Polar metabolites (HILIC negative mode) in mouse cecal contents across three strains, chow or high-fat diet, and antibiotic treatment

Cecal contents from C57BL/6J, 129S1/SvImJ and 129S6/SvEvTac mice were profiled after feeding chow or a 60%-fat diet. High-fat-fed mice received placebo, vancomycin or metronidazole in drinking water starting a week before the diet and continuing to 11 weeks of age. The two antibiotics deplete different bacterial groups (Gram-positive organisms and anaerobes, respectively), altering microbial metabolism in the cecum.

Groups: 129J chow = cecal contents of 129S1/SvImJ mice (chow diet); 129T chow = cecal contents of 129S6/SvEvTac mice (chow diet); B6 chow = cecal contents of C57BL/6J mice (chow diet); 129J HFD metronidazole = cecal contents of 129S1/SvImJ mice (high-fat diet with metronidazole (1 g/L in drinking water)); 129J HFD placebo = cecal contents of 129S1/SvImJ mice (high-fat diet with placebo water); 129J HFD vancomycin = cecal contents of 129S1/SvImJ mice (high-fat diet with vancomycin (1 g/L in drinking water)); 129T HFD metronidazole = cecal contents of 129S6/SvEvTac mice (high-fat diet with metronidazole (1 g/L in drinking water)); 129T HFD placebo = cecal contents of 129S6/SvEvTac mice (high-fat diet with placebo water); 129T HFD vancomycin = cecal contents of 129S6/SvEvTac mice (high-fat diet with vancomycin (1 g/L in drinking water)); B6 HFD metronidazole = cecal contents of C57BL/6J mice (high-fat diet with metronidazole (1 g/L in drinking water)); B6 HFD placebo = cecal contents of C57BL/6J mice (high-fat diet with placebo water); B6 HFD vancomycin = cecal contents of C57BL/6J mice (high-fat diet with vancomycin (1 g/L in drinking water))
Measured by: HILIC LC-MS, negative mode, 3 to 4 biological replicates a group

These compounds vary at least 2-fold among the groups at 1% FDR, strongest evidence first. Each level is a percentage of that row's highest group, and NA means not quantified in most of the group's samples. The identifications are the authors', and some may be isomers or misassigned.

Compound	129J chow	129T chow	B6 chow	129J HFD metronidazole	129J HFD placebo	129J HFD vancomycin	129T HFD metronidazole	129T HFD placebo	129T HFD vancomycin	B6 HFD metronidazole	B6 HFD placebo	B6 HFD vancomycin
2-Hydroxyglutaric acid	62	39	100	2	21	<1	6	10	3	1	23	<1
Cytidine	55	33	40	3	27	47	2	20	6	3	40	100
Hexose	96	100	70	2	40	3	3	30	5	2	31	4
Glucuronic acid	7	8	6	10	3	100	19	2	19	9	2	82
Hypoxanthine	92	99	100	10	52	3	4	24	3	5	41	2
Xanthine	55	43	100	13	18	8	2	12	1	21	21	7
Lactose	74	100	58	7	6	52	6	6	10	5	6	55
Guanosine	27	10	35	4	10	64	2	6	3	4	8	100
3-Hydroxybenzoic acid	47	33	48	2	100	25	3	19	38	2	95	34
Sorbitol	20	20	20	7	5	100	4	2	2	5	3	40
Nicotinic acid	84	100	97	17	43	6	12	19	5	6	33	3
Taurocholic acid	8	2	<1	94	70	69	95	47	100	83	61	71
Pantothenic acid	36	59	100	9	24	3	7	22	8	6	46	5
Uracil	96	75	100	12	44	10	9	24	12	5	40	9
3-Hydroxybutyric acid	22	17	7	100	9	70	66	4	44	11	4	54
Inosine	58	14	100	3	12	21	2	9	3	6	8	28
Taurodeoxycholic acid or Taurochenodeoxycholic acid	19	3	<1	30	62	15	35	87	34	43	100	26
Malic acid	81	85	100	5	10	9	7	4	7	6	12	14
3-Methyladipic acid or Pimelic acid	86	82	100	20	43	15	23	24	24	21	37	17
Fumaric acid or Maleic acid	79	71	100	11	13	13	26	10	17	15	14	17
Uridine	47	26	58	13	20	32	8	20	7	14	19	100
Thymine	72	71	100	18	51	36	16	28	15	12	39	51
Hydroxyphenylacetic acid	46	49	62	22	100	7	24	60	13	8	31	5
Orotic acid	33	46	76	6	6	30	46	2	42	16	14	100
Uric acid	18	13	50	89	12	42	11	14	9	100	16	73
Isocitric acid	30	21	29	51	11	89	100	14	51	41	8	84
4-Pyridoxic acid	100	78	93	25	37	21	24	18	25	16	27	16
2-Hydroxybutyric acid	33	44	28	28	24	26	100	18	26	16	29	29
Glycocholic acid	26	39	11	14	40	12	14	46	17	28	100	29
Adenine	84	79	66	62	46	26	27	23	17	100	31	13
4-Hydroxybenzaldehyde	100	65	42	17	42	26	25	49	18	18	18	44
Lactic acid	23	12	34	83	39	79	83	28	34	48	28	100

Tricarboxylic acid cycle intermediates such as malic and fumaric acid, along with hexose, hypoxanthine and nicotinic acid, are highest in chow-fed mice of all three strains. Taurocholic acid, a conjugated primary bile acid, is low on chow but high on the high-fat diet with or without antibiotics.